# Insoluble protein fraction of wild-type and gcn-1 mutant Caenorhabditis elegans at adult day 0 and day 6 [1-204 of 1635]

Whole Caenorhabditis elegans were lysed, and the insoluble, aggregate-enriched protein fraction was collected from young (day 0) and aged (day 6) adults. Both wild-type worms and gcn-1 mutant worms were sampled. GCN1 binds ribosomes that collide during translation and helps trigger quality control and mRNA decay, so losing it is expected to disturb protein homeostasis, increasingly with age.

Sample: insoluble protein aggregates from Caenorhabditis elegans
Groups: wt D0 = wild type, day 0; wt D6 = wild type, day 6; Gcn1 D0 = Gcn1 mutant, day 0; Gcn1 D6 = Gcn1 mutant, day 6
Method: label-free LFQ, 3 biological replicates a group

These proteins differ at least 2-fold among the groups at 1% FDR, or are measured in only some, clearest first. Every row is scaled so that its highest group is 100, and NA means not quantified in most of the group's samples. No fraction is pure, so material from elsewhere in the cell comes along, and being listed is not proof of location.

Heat shock protein Hsp-16.1/Hsp-16.11 (hsp-16.1); wt D0 = <1, wt D6 = 100, Gcn1 D0 = <1, Gcn1 D6 = 71
Heat shock protein Hsp-16.48/Hsp-16.49 (hsp-16.48); wt D0 = <1, wt D6 = 100, Gcn1 D0 = <1, Gcn1 D6 = 81
C-type lectin domain-containing protein (clec-266); wt D0 = 3, wt D6 = 100, Gcn1 D0 = <1, Gcn1 D6 = 50
ZZ-type domain-containing protein (sqst-1); wt D0 = NA, wt D6 = 100, Gcn1 D0 = <1, Gcn1 D6 = 70
VWFA domain-containing protein (CELE_T19D12.4); wt D0 = 2, wt D6 = 100, Gcn1 D0 = 2, Gcn1 D6 = 82
IgGFc_binding domain-containing protein (dod-19); wt D0 = 2, wt D6 = 86, Gcn1 D0 = 2, Gcn1 D6 = 100
Omega-3 fatty acid desaturase fat-1 (fat-1); wt D0 = 28, wt D6 = 2, Gcn1 D0 = 100, Gcn1 D6 = 2
Zinc metalloproteinase nas-34 (hch-1); wt D0 = 2, wt D6 = 100, Gcn1 D0 = NA, Gcn1 D6 = 59
p-GlycoProtein related (pgp-6); wt D0 = 2, wt D6 = 59, Gcn1 D0 = 4, Gcn1 D6 = 100
Uncharacterized protein (CELE_W01F3.2); wt D0 = 1, wt D6 = 100, Gcn1 D0 = 1, Gcn1 D6 = 43
Choline/carnitine acyltransferase domain-containing protein (cpt-5); wt D0 = 54, wt D6 = 3, Gcn1 D0 = 100, Gcn1 D6 = 2
Secreted protein (perm-2); wt D0 = 3, wt D6 = 100, Gcn1 D0 = 4, Gcn1 D6 = 86
Secreted protein (CELE_ZC373.2); wt D0 = 4, wt D6 = 100, Gcn1 D0 = 6, Gcn1 D6 = 72
TEP1-F (tep-1); wt D0 = 4, wt D6 = 82, Gcn1 D0 = 4, Gcn1 D6 = 100
Probable endochitinase (cht-1); wt D0 = 8, wt D6 = 100, Gcn1 D0 = 5, Gcn1 D6 = 62
T20D4.11-like domain-containing protein (CELE_ZK105.1); wt D0 = NA, wt D6 = 100, Gcn1 D0 = 3, Gcn1 D6 = 33
B30.2/SPRY domain-containing protein (CELE_F45D11.15); wt D0 = 60, wt D6 = 3, Gcn1 D0 = 100, Gcn1 D6 = 8
Lysozyme-like protein 7 (lys-7); wt D0 = 2, wt D6 = 85, Gcn1 D0 = 3, Gcn1 D6 = 100
Uncharacterized protein (CELE_F40A3.6); wt D0 = 100, wt D6 = 3, Gcn1 D0 = 81, Gcn1 D6 = 2
Up-regulated in Daf-2 domain-containing protein (pud-2.1); wt D0 = 100, wt D6 = 9, Gcn1 D0 = 48, Gcn1 D6 = 4
Short/branched chain specific acyl-CoA dehydrogenase, mitochondrial (acdh-1); wt D0 = 100, wt D6 = 8, Gcn1 D0 = 96, Gcn1 D6 = 6
IBR domain-containing protein (CELE_Y58A7A.3); wt D0 = NA, wt D6 = 98, Gcn1 D0 = 1, Gcn1 D6 = 100
SXP/RAL-2 family protein Ani s 5-like cation-binding domain-containing protein (srlf-31); wt D0 = 4, wt D6 = 100, Gcn1 D0 = 6, Gcn1 D6 = 56
Uncharacterized protein (CELE_T09B4.5); wt D0 = 6, wt D6 = 100, Gcn1 D0 = 6, Gcn1 D6 = 87
NAD(+) hydrolase tir-1 (tir-1); wt D0 = 3, wt D6 = 100, Gcn1 D0 = 8, Gcn1 D6 = 49
NOT2/NOT3/NOT5 C-terminal domain-containing protein (tag-153); wt D0 = 85, wt D6 = 3, Gcn1 D0 = 100, Gcn1 D6 = 2
Anillin-like protein 2 (ani-2); wt D0 = 70, wt D6 = 5, Gcn1 D0 = 100, Gcn1 D6 = 2
PERMeable eggshell (perm-4); wt D0 = 5, wt D6 = 100, Gcn1 D0 = 5, Gcn1 D6 = 81
VWFA domain-containing protein (kola-4); wt D0 = 7, wt D6 = 100, Gcn1 D0 = 7, Gcn1 D6 = 76
Up-regulated in Daf-2 domain-containing protein (pud-1.2); wt D0 = 100, wt D6 = 7, Gcn1 D0 = 54, Gcn1 D6 = 4
Lysosome-Related Organelle protein (lro-1); wt D0 = 3, wt D6 = 100, Gcn1 D0 = 5, Gcn1 D6 = 67
Caveolin-1 (cav-1); wt D0 = 12, wt D6 = 100, Gcn1 D0 = 6, Gcn1 D6 = 68
UPF0046 protein K07C11.7 (K07C11.7); wt D0 = 3, wt D6 = 58, Gcn1 D0 = 4, Gcn1 D6 = 100
Nucleolar protein dao-5 (dao-5); wt D0 = 6, wt D6 = 100, Gcn1 D0 = 17, Gcn1 D6 = 27
Ferritin (ftn-1); wt D0 = 4, wt D6 = 100, Gcn1 D0 = 13, Gcn1 D6 = 54
PB1 domain-containing protein (numr-2); wt D0 = 1, wt D6 = 100, Gcn1 D0 = NA, Gcn1 D6 = 50
Stomatin-1 (sto-1); wt D0 = 6, wt D6 = 100, Gcn1 D0 = 6, Gcn1 D6 = 72
DUF19 domain-containing protein (C46C2.5); wt D0 = 4, wt D6 = 26, Gcn1 D0 = 4, Gcn1 D6 = 100
Uterine Lumin Expressed/locailized (ule-5); wt D0 = 8, wt D6 = 100, Gcn1 D0 = 14, Gcn1 D6 = 75
5C820 (pud-3); wt D0 = 100, wt D6 = 2, Gcn1 D0 = 71, Gcn1 D6 = 2
Acyl-coenzyme A oxidase acox-1.2 (acox-1.2); wt D0 = 100, wt D6 = 3, Gcn1 D0 = 77, Gcn1 D6 = 13
Protein F37C4.5 (CELE_ZK1055.6); wt D0 = 3, wt D6 = 100, Gcn1 D0 = 3, Gcn1 D6 = 85
SHSP domain-containing protein (hsp-43); wt D0 = 9, wt D6 = 100, Gcn1 D0 = 10, Gcn1 D6 = 71
Intermediate filament protein ifa-4 (ifa-4); wt D0 = 9, wt D6 = 100, Gcn1 D0 = 12, Gcn1 D6 = 92
CUB_2 domain-containing protein (CELE_ZK6.11); wt D0 = 12, wt D6 = 54, Gcn1 D0 = 9, Gcn1 D6 = 100
Peroxidase skpo-1 (skpo-1); wt D0 = 11, wt D6 = 100, Gcn1 D0 = 10, Gcn1 D6 = 75
DUF4362 domain-containing protein (y62h9a.4); wt D0 = 9, wt D6 = 100, Gcn1 D0 = 9, Gcn1 D6 = 87
Neuropeptide-like protein 31 (nlp-31/nlp-28/nlp-30/…); wt D0 = 7, wt D6 = 87, Gcn1 D0 = 9, Gcn1 D6 = 100
SXP/RAL-2 family protein Ani s 5-like cation-binding domain-containing protein (srlf-7); wt D0 = 4, wt D6 = 100, Gcn1 D0 = 15, Gcn1 D6 = 91
Histone H1.5 (hil-5); wt D0 = 53, wt D6 = 10, Gcn1 D0 = 100, Gcn1 D6 = 9
Bypass of Response to Pheromone in yeast (brp-1); wt D0 = 4, wt D6 = 40, Gcn1 D0 = 4, Gcn1 D6 = 100
Nicotinic receptor-associated protein 1 (gem-4); wt D0 = 5, wt D6 = 100, Gcn1 D0 = 4, Gcn1 D6 = 68
Transposase (B0513.4); wt D0 = 4, wt D6 = 100, Gcn1 D0 = 3, Gcn1 D6 = 44
UPF0375 protein C08F11.12 (C08F11.12/Y45F10C.2); wt D0 = 4, wt D6 = 76, Gcn1 D0 = 4, Gcn1 D6 = 100
Chromo domain-containing protein (cec-8); wt D0 = 3, wt D6 = 100, Gcn1 D0 = NA, Gcn1 D6 = 57
Transcription factor BTF3 homolog (icd-1); wt D0 = 29, wt D6 = 12, Gcn1 D0 = 100, Gcn1 D6 = 9
Piwi domain-containing protein (vsra-1); wt D0 = 11, wt D6 = 63, Gcn1 D0 = 12, Gcn1 D6 = 100
Delta(12) fatty acid desaturase fat-2 (fat-2); wt D0 = 86, wt D6 = 3, Gcn1 D0 = 100, Gcn1 D6 = 13
Leucine-rich repeat-containing protein let-4 (sym-1); wt D0 = 4, wt D6 = 100, Gcn1 D0 = NA, Gcn1 D6 = 67
Fem-3 mRNA-binding factor 2 (fbf-2); wt D0 = 72, wt D6 = 15, Gcn1 D0 = 100, Gcn1 D6 = 8
Conserved secreted protein (stha-3); wt D0 = 8, wt D6 = 100, Gcn1 D0 = 15, Gcn1 D6 = 91
Uterine Lumin Expressed/locailized (ule-2); wt D0 = 8, wt D6 = 89, Gcn1 D0 = 9, Gcn1 D6 = 100
Pinin/SDK/MemA protein domain-containing protein (pnn-1); wt D0 = 5, wt D6 = 100, Gcn1 D0 = 26, Gcn1 D6 = 25
Asparagine synthetase [glutamine-hydrolyzing] (asns-2); wt D0 = 21, wt D6 = 82, Gcn1 D0 = 12, Gcn1 D6 = 100
Glutathione S-transferase P 10 (gst-10); wt D0 = 100, wt D6 = 10, Gcn1 D0 = 51, Gcn1 D6 = 17
Deoxyribonuclease TATDN1 (crn-2); wt D0 = 10, wt D6 = 76, Gcn1 D0 = 7, Gcn1 D6 = 100
Protein lin-41 (lin-41); wt D0 = 100, wt D6 = 5, Gcn1 D0 = 54, Gcn1 D6 = NA
Female germline-specific tumor suppressor gld-1 (gld-1); wt D0 = 100, wt D6 = 10, Gcn1 D0 = 99, Gcn1 D6 = 10
CHK kinase-like domain-containing protein (CELE_H06H21.8); wt D0 = 100, wt D6 = 5, Gcn1 D0 = 46, Gcn1 D6 = 13
Candidate secreted effector protein (y62h9a.3); wt D0 = 8, wt D6 = 94, Gcn1 D0 = 9, Gcn1 D6 = 100
Galectin (lec-11); wt D0 = 10, wt D6 = 100, Gcn1 D0 = 16, Gcn1 D6 = 72
Calponin-like protein OV9M (clik-1); wt D0 = 65, wt D6 = 24, Gcn1 D0 = 100, Gcn1 D6 = 12
Alcohol dehydrogenase 1 (adh-1); wt D0 = 63, wt D6 = 41, Gcn1 D0 = 100, Gcn1 D6 = 12
Histone H2A.V (htz-1); wt D0 = 11, wt D6 = 100, Gcn1 D0 = 17, Gcn1 D6 = 90
Probable methylenetetrahydrofolate reductase (NADPH) (mthf-1); wt D0 = 84, wt D6 = 29, Gcn1 D0 = 100, Gcn1 D6 = 14
Pumilio domain-containing protein 5 (puf-5); wt D0 = 84, wt D6 = 3, Gcn1 D0 = 100, Gcn1 D6 = NA
Phorbol-ester/DAG-type domain-containing protein (citk-2); wt D0 = NA, wt D6 = 100, Gcn1 D0 = 3, Gcn1 D6 = 39
D-aspartate oxidase 3 (ddo-3); wt D0 = 15, wt D6 = 100, Gcn1 D0 = 12, Gcn1 D6 = 77
Transmembrane protein 98 (CELE_K10C3.4); wt D0 = 7, wt D6 = 100, Gcn1 D0 = 6, Gcn1 D6 = 63
Ribosome biogenesis protein NOP53 (Y39B6A.33); wt D0 = 46, wt D6 = 9, Gcn1 D0 = 100, Gcn1 D6 = 4
FIP (Fungus-Induced Protein) Related (CELE_ZK813.3); wt D0 = 5, wt D6 = 100, Gcn1 D0 = 5, Gcn1 D6 = 43
Long chain fatty acid elongase 2 (elo-2); wt D0 = 81, wt D6 = 7, Gcn1 D0 = 100, Gcn1 D6 = 23
Nematode cuticle collagen N-terminal domain-containing protein (col-179); wt D0 = 14, wt D6 = 73, Gcn1 D0 = 21, Gcn1 D6 = 100
SCP domain-containing protein (C04C11.1); wt D0 = 4, wt D6 = 100, Gcn1 D0 = 6, Gcn1 D6 = 72
Nuclear migration and anchoring protein unc-84 (unc-84); wt D0 = 12, wt D6 = 100, Gcn1 D0 = 16, Gcn1 D6 = 52
Transthyretin-like protein 2 (ttr-2); wt D0 = 11, wt D6 = 100, Gcn1 D0 = 14, Gcn1 D6 = 63
Pumilio domain-containing protein 12 (puf-12); wt D0 = 62, wt D6 = 16, Gcn1 D0 = 100, Gcn1 D6 = 17
Major sperm protein (CELE_F21H7.5); wt D0 = 53, wt D6 = 15, Gcn1 D0 = 100, Gcn1 D6 = 17
Phosphoethanolamine N-methyltransferase 1 (pmt-1); wt D0 = 100, wt D6 = 16, Gcn1 D0 = 100, Gcn1 D6 = 22
CYtochrome P450 family (cyp-14a5); wt D0 = 12, wt D6 = 67, Gcn1 D0 = 12, Gcn1 D6 = 100
Transthyretin-like protein 15 (ttr-15); wt D0 = 11, wt D6 = 100, Gcn1 D0 = 12, Gcn1 D6 = 81
PAN domain protein (noah-2); wt D0 = 16, wt D6 = 93, Gcn1 D0 = 26, Gcn1 D6 = 100
Chitin-binding type-2 domain-containing protein (ule-1); wt D0 = 9, wt D6 = 74, Gcn1 D0 = 9, Gcn1 D6 = 100
TOG domain-containing protein (gcn-1); wt D0 = 91, wt D6 = 75, Gcn1 D0 = 100, Gcn1 D6 = 18
Annexin (nex-2); wt D0 = 17, wt D6 = 100, Gcn1 D0 = 17, Gcn1 D6 = 78
Beta-hexosaminidase A (hex-1); wt D0 = 17, wt D6 = 62, Gcn1 D0 = 16, Gcn1 D6 = 100
Retinoid-inducible serine carboxypeptidase (CELE_Y32F6A.5); wt D0 = 14, wt D6 = 81, Gcn1 D0 = 21, Gcn1 D6 = 100
BAAT_C domain-containing protein (CELE_T05E7.1); wt D0 = 80, wt D6 = 8, Gcn1 D0 = 100, Gcn1 D6 = 33
glutathione transferase (gst-35); wt D0 = 63, wt D6 = NA, Gcn1 D0 = 100, Gcn1 D6 = 5
Septin (unc-61); wt D0 = 18, wt D6 = 100, Gcn1 D0 = 15, Gcn1 D6 = 68
ABC transporter domain-containing protein (abcf-3); wt D0 = 88, wt D6 = 80, Gcn1 D0 = 100, Gcn1 D6 = 17
Protein F37C4.5 (CELE_ZK1055.7); wt D0 = 18, wt D6 = 100, Gcn1 D0 = 20, Gcn1 D6 = 100
Probable H/ACA ribonucleoprotein complex subunit 1-like protein (garr-1); wt D0 = 44, wt D6 = 13, Gcn1 D0 = 100, Gcn1 D6 = 29
Small ribosomal subunit protein eS21 (rps-21); wt D0 = 52, wt D6 = 16, Gcn1 D0 = 100, Gcn1 D6 = 14
Chitinase-like protein C25A8.4 (cht-3); wt D0 = 17, wt D6 = 100, Gcn1 D0 = 16, Gcn1 D6 = 63
Putative phospholipase B-like 1 (Y37D8A.2); wt D0 = 20, wt D6 = 100, Gcn1 D0 = 18, Gcn1 D6 = 85
Protein containing ALS2cr12 (ALS2CR12) signature (B0507.8); wt D0 = 10, wt D6 = 100, Gcn1 D0 = NA, Gcn1 D6 = 92
Clustered mitochondria protein homolog (clu-1); wt D0 = 94, wt D6 = 20, Gcn1 D0 = 100, Gcn1 D6 = 29
L-threonine 3-dehydrogenase, mitochondrial (CELE_F08F3.4); wt D0 = 94, wt D6 = 14, Gcn1 D0 = 100, Gcn1 D6 = 12
Major sperm protein (CELE_T23F11.2); wt D0 = 61, wt D6 = 16, Gcn1 D0 = 100, Gcn1 D6 = 15
Phosphoethanolamine N-methyltransferase 2 (pmt-2); wt D0 = 100, wt D6 = 20, Gcn1 D0 = 77, Gcn1 D6 = 27
Probable galaptin lec-8 (lec-8); wt D0 = 21, wt D6 = 56, Gcn1 D0 = 13, Gcn1 D6 = 100
Uterine Lumin Expressed/locailized (ule-3); wt D0 = 21, wt D6 = 100, Gcn1 D0 = 15, Gcn1 D6 = 75
Putative H/ACA ribonucleoprotein complex subunit 4 (dkc-1); wt D0 = 57, wt D6 = 17, Gcn1 D0 = 100, Gcn1 D6 = 33
GTP-binding protein cgp-1 (cgp-1); wt D0 = 19, wt D6 = 100, Gcn1 D0 = 22, Gcn1 D6 = 100
(3R)-3-hydroxyacyl-CoA dehydrogenase (dhs-25); wt D0 = 100, wt D6 = 19, Gcn1 D0 = 60, Gcn1 D6 = 18
Intermediate filament protein ifd-2 (ifd-2); wt D0 = 18, wt D6 = 100, Gcn1 D0 = 27, Gcn1 D6 = 92
Annexin (nex-3); wt D0 = 23, wt D6 = 82, Gcn1 D0 = 21, Gcn1 D6 = 100
Prolyl carboxy peptidase like protein 5 (pcp-5); wt D0 = 16, wt D6 = 100, Gcn1 D0 = 15, Gcn1 D6 = 87
Major sperm protein 152 (msp-152/msp-63/msp-49/…); wt D0 = 100, wt D6 = 17, Gcn1 D0 = 62, Gcn1 D6 = 21
ATP-dependent RNA helicase (CELE_F55F8.2); wt D0 = 58, wt D6 = 20, Gcn1 D0 = 100, Gcn1 D6 = 17
Aspartic protease 4 (asp-4); wt D0 = 20, wt D6 = 72, Gcn1 D0 = 16, Gcn1 D6 = 100
CLE-1C protein (cle-1); wt D0 = 18, wt D6 = 100, Gcn1 D0 = 22, Gcn1 D6 = 72
Dimethylaniline monooxygenase (fmo-5); wt D0 = 72, wt D6 = 6, Gcn1 D0 = 100, Gcn1 D6 = 18
Ribonucleoside-diphosphate reductase small chain (rnr-2); wt D0 = 27, wt D6 = 100, Gcn1 D0 = 16, Gcn1 D6 = 58
Vitellogenin-1 (vit-1); wt D0 = 100, wt D6 = 21, Gcn1 D0 = 67, Gcn1 D6 = 35
Probable succinyl-CoA:3-ketoacid coenzyme A transferase, mitochondrial (C05C10.3); wt D0 = 100, wt D6 = 26, Gcn1 D0 = 62, Gcn1 D6 = 20
Major sperm protein (I2HA90); wt D0 = 52, wt D6 = 17, Gcn1 D0 = 100, Gcn1 D6 = 20
ZZ-type domain-containing protein (gldi-4); wt D0 = 9, wt D6 = 100, Gcn1 D0 = NA, Gcn1 D6 = 90
Chondroitin proteoglycan 4 domain-containing protein (CELE_F18A1.7); wt D0 = 13, wt D6 = 100, Gcn1 D0 = 30, Gcn1 D6 = 63
Protein Skeletor (CELE_F20D1.3); wt D0 = 16, wt D6 = 100, Gcn1 D0 = 17, Gcn1 D6 = 91
Fatty acid-binding protein homolog 2 (lbp-2); wt D0 = 22, wt D6 = 100, Gcn1 D0 = 17, Gcn1 D6 = 60
Hyaluronan/mRNA-binding protein domain-containing protein (vig-1); wt D0 = 86, wt D6 = 18, Gcn1 D0 = 100, Gcn1 D6 = 17
Nematode cuticle collagen N-terminal domain-containing protein (col-119); wt D0 = 15, wt D6 = 100, Gcn1 D0 = 16, Gcn1 D6 = 68
Putative H/ACA ribonucleoprotein complex subunit 3 (nola-3); wt D0 = 57, wt D6 = 11, Gcn1 D0 = 100, Gcn1 D6 = 25
RUN domain-containing protein (pkhm-2); wt D0 = 15, wt D6 = 100, Gcn1 D0 = 16, Gcn1 D6 = 71
glucuronosyltransferase (ugt-29); wt D0 = 18, wt D6 = 72, Gcn1 D0 = 17, Gcn1 D6 = 100
Probable splicing factor, arginine/serine-rich 6 (rsp-6); wt D0 = 13, wt D6 = 100, Gcn1 D0 = 18, Gcn1 D6 = 22
EF-hand domain-containing protein (CELE_M04F3.4); wt D0 = 10, wt D6 = 100, Gcn1 D0 = NA, Gcn1 D6 = 93
Probable splicing factor, arginine/serine-rich 4 (rsp-4); wt D0 = 15, wt D6 = 100, Gcn1 D0 = 23, Gcn1 D6 = 28
DeHydrogenases, Short chain (C30G12.2); wt D0 = 100, wt D6 = 14, Gcn1 D0 = 61, Gcn1 D6 = 18
Peptidase M1 leukotriene A4 hydrolase/aminopeptidase C-terminal domain-containing protein (ltah-1.2); wt D0 = 100, wt D6 = 12, Gcn1 D0 = 87, Gcn1 D6 = 18
WD repeat-containing protein 48 homolog (wdr-48); wt D0 = 28, wt D6 = 95, Gcn1 D0 = 16, Gcn1 D6 = 100
Barrier-to-autointegration factor 1 (baf-1); wt D0 = 15, wt D6 = 100, Gcn1 D0 = 27, Gcn1 D6 = 76
Probable ATP-dependent RNA helicase DDX52 (ddx-52); wt D0 = 58, wt D6 = 22, Gcn1 D0 = 100, Gcn1 D6 = 15
Histone-lysine N-methyltransferase set-18 (set-18); wt D0 = 100, wt D6 = 39, Gcn1 D0 = 91, Gcn1 D6 = 9
C-type lectin domain-containing protein 87 (clec-87); wt D0 = 19, wt D6 = 100, Gcn1 D0 = 15, Gcn1 D6 = 49
arginine kinase (argk-1); wt D0 = 100, wt D6 = 52, Gcn1 D0 = 68, Gcn1 D6 = 16
Chitin-binding domain protein cbd-1 (cbd-1); wt D0 = 21, wt D6 = 100, Gcn1 D0 = 24, Gcn1 D6 = 83
Ig-like domain-containing protein (C35E7.5); wt D0 = NA, wt D6 = 100, Gcn1 D0 = 8, Gcn1 D6 = 44
DUF1525 domain-containing protein (d1054.10); wt D0 = 14, wt D6 = 100, Gcn1 D0 = 18, Gcn1 D6 = 86
Guanosine-3',5'-bis(diphosphate) 3'-pyrophosphohydrolase MESH1 (CELE_ZK909.3); wt D0 = 15, wt D6 = 95, Gcn1 D0 = 27, Gcn1 D6 = 100
Histone H3.3-like type 2 (his-74); wt D0 = 14, wt D6 = 89, Gcn1 D0 = 22, Gcn1 D6 = 100
Guanine nucleotide-binding protein-like 3 homolog (nst-1); wt D0 = 74, wt D6 = 20, Gcn1 D0 = 100, Gcn1 D6 = 25
Nematode Specific Peptide family (nsph-3.1); wt D0 = 100, wt D6 = 18, Gcn1 D0 = 74, Gcn1 D6 = 22
Histone RNA hairpin-binding protein (cdl-1); wt D0 = NA, wt D6 = 100, Gcn1 D0 = 6, Gcn1 D6 = 64
Bms1-type G domain-containing protein (CELE_Y61A9LA.10); wt D0 = 54, wt D6 = 5, Gcn1 D0 = 100, Gcn1 D6 = 9
Hydroxyacid-oxoacid transhydrogenase, mitochondrial (hphd-1); wt D0 = 100, wt D6 = 41, Gcn1 D0 = 99, Gcn1 D6 = 21
Acetoacetyl-CoA synthetase (sur-5); wt D0 = 100, wt D6 = 18, Gcn1 D0 = 61, Gcn1 D6 = 18
Lipase (lipl-7); wt D0 = 13, wt D6 = 100, Gcn1 D0 = 14, Gcn1 D6 = 42
xanthine dehydrogenase (xdh-1); wt D0 = 100, wt D6 = 11, Gcn1 D0 = 83, Gcn1 D6 = 21
Methyltransferase domain-containing protein (rips-1); wt D0 = 100, wt D6 = 35, Gcn1 D0 = 73, Gcn1 D6 = 22
Septin (unc-59); wt D0 = 14, wt D6 = 100, Gcn1 D0 = 15, Gcn1 D6 = 62
CUB-like domain-containing protein (C17H12.8); wt D0 = 8, wt D6 = 54, Gcn1 D0 = NA, Gcn1 D6 = 100
Putative rRNA methyltransferase (Q5CCJ2); wt D0 = 67, wt D6 = 21, Gcn1 D0 = 100, Gcn1 D6 = 24
Fucose-specific lectin (CELE_F52E4.5); wt D0 = 16, wt D6 = 93, Gcn1 D0 = 19, Gcn1 D6 = 100
UDP-glucuronosyltransferase (ugt-22); wt D0 = 100, wt D6 = 19, Gcn1 D0 = 83, Gcn1 D6 = 28
Histone H4 (his-1); wt D0 = 21, wt D6 = 90, Gcn1 D0 = 35, Gcn1 D6 = 100
RRM domain-containing protein (rnp-5); wt D0 = 9, wt D6 = 100, Gcn1 D0 = 22, Gcn1 D6 = 37
Galectin (lec-5); wt D0 = 26, wt D6 = 100, Gcn1 D0 = 25, Gcn1 D6 = 63
NOmpA Homolog (Drosophila nompA: no mechanoreceptor potential A) (noah-1); wt D0 = 17, wt D6 = 100, Gcn1 D0 = 25, Gcn1 D6 = 77
Ribonuclease T2 protein rnst-2 (rnst-2); wt D0 = 22, wt D6 = 100, Gcn1 D0 = 12, Gcn1 D6 = 98
Ribosomal RNA-processing protein 12-like conserved domain-containing protein (CELE_Y46E12BL.2); wt D0 = 79, wt D6 = 20, Gcn1 D0 = 100, Gcn1 D6 = 13
Ras-associating domain-containing protein (lin-33); wt D0 = 16, wt D6 = 100, Gcn1 D0 = 16, Gcn1 D6 = 93
Zinc metalloproteinase nas-11 (nas-11); wt D0 = 20, wt D6 = 77, Gcn1 D0 = 21, Gcn1 D6 = 100
P-granule-associated novel protein 1 (pan-1); wt D0 = NA, wt D6 = 100, Gcn1 D0 = 12, Gcn1 D6 = 65
Probable splicing factor, arginine/serine-rich 1 (rsp-1); wt D0 = 22, wt D6 = 100, Gcn1 D0 = 33, Gcn1 D6 = 36
Transmembrane matrix receptor MUP-4 (mup-4); wt D0 = 21, wt D6 = 100, Gcn1 D0 = 34, Gcn1 D6 = 98
DUF19 domain-containing protein (CELE_F55B11.2); wt D0 = 18, wt D6 = 78, Gcn1 D0 = 15, Gcn1 D6 = 100
ShKT domain-containing protein (tyr-4); wt D0 = 18, wt D6 = 89, Gcn1 D0 = 25, Gcn1 D6 = 100
legumain (lgmn-1); wt D0 = 18, wt D6 = 88, Gcn1 D0 = 14, Gcn1 D6 = 100
EF-hand domain-containing protein (cal-5); wt D0 = 19, wt D6 = 100, Gcn1 D0 = 17, Gcn1 D6 = 44
Piwi domain-containing protein (sago-2); wt D0 = 18, wt D6 = 52, Gcn1 D0 = 28, Gcn1 D6 = 100
Probable splicing factor, arginine/serine-rich 2 (rsp-2); wt D0 = 25, wt D6 = 100, Gcn1 D0 = 29, Gcn1 D6 = 52
Large ribosomal subunit protein eL36 (rpl-36); wt D0 = 61, wt D6 = 24, Gcn1 D0 = 100, Gcn1 D6 = 17
Disks large homolog 1 (dlg-1); wt D0 = 21, wt D6 = 82, Gcn1 D0 = 28, Gcn1 D6 = 100
Uncharacterized protein ZK643.5 (ZK643.5); wt D0 = 18, wt D6 = 100, Gcn1 D0 = 24, Gcn1 D6 = 43
JmjC domain-containing protein (utx-1); wt D0 = 19, wt D6 = 100, Gcn1 D0 = 13, Gcn1 D6 = 57
C-type lectin domain-containing protein 88 (clec-88); wt D0 = 22, wt D6 = 100, Gcn1 D0 = 16, Gcn1 D6 = 64
DAF-16/FOXO Controlled, germline Tumor affecting (dct-18); wt D0 = 100, wt D6 = 17, Gcn1 D0 = 75, Gcn1 D6 = NA
Guanyl-specific ribonuclease pgl-3 (pgl-3); wt D0 = 100, wt D6 = 28, Gcn1 D0 = 56, Gcn1 D6 = 15
RNA-binding protein RO60 (rop-1); wt D0 = 36, wt D6 = 95, Gcn1 D0 = 27, Gcn1 D6 = 100
Branched-chain-amino-acid aminotransferase, cytosolic (bcat-1); wt D0 = 100, wt D6 = 24, Gcn1 D0 = 81, Gcn1 D6 = 24
Cystatin domain-containing protein (C39B5.5); wt D0 = 48, wt D6 = 10, Gcn1 D0 = 100, Gcn1 D6 = NA
Aurora/IPL1-related protein kinase 2 (air-2); wt D0 = 20, wt D6 = 100, Gcn1 D0 = 15, Gcn1 D6 = 65
Nucleolar protein 16 (nol-16); wt D0 = 44, wt D6 = 27, Gcn1 D0 = 100, Gcn1 D6 = 16
Chromatin target of PRMT1 protein C-terminal domain-containing protein (aly-1); wt D0 = 17, wt D6 = 100, Gcn1 D0 = 25, Gcn1 D6 = 57
glucuronosyltransferase (ugt-31); wt D0 = 19, wt D6 = 99, Gcn1 D0 = 15, Gcn1 D6 = 100
Nucleolar protein 16 (CELE_F49E2.5); wt D0 = 50, wt D6 = 21, Gcn1 D0 = 100, Gcn1 D6 = 25
Piwi domain-containing protein (csr-1); wt D0 = 87, wt D6 = 27, Gcn1 D0 = 100, Gcn1 D6 = 30
Skp1-related protein (skr-3); wt D0 = 23, wt D6 = 54, Gcn1 D0 = 17, Gcn1 D6 = 100
Chitin-binding type-2 domain-containing protein (C39D10.7); wt D0 = 25, wt D6 = 100, Gcn1 D0 = 24, Gcn1 D6 = 100
Cation-transporting P-type ATPase N-terminal domain-containing protein (catp-3); wt D0 = 21, wt D6 = 70, Gcn1 D0 = 26, Gcn1 D6 = 100
TransThyretin-Related family domain (CELE_F17E9.4); wt D0 = 18, wt D6 = 56, Gcn1 D0 = 22, Gcn1 D6 = 100

The small heat shock proteins HSP-16.1 and HSP-16.48 and the autophagy receptor SQST-1 (the worm p62) are barely detected at day 0 but peak at day 6 in both genotypes, which fits age-related accumulation of aggregated protein. The lipid enzymes FAT-1 and CPT-5 and the anillin ANI-2 are instead highest at day 0. Whole worms include germline and embryos, so the changes in reproduction with age alter what ends up in this fraction.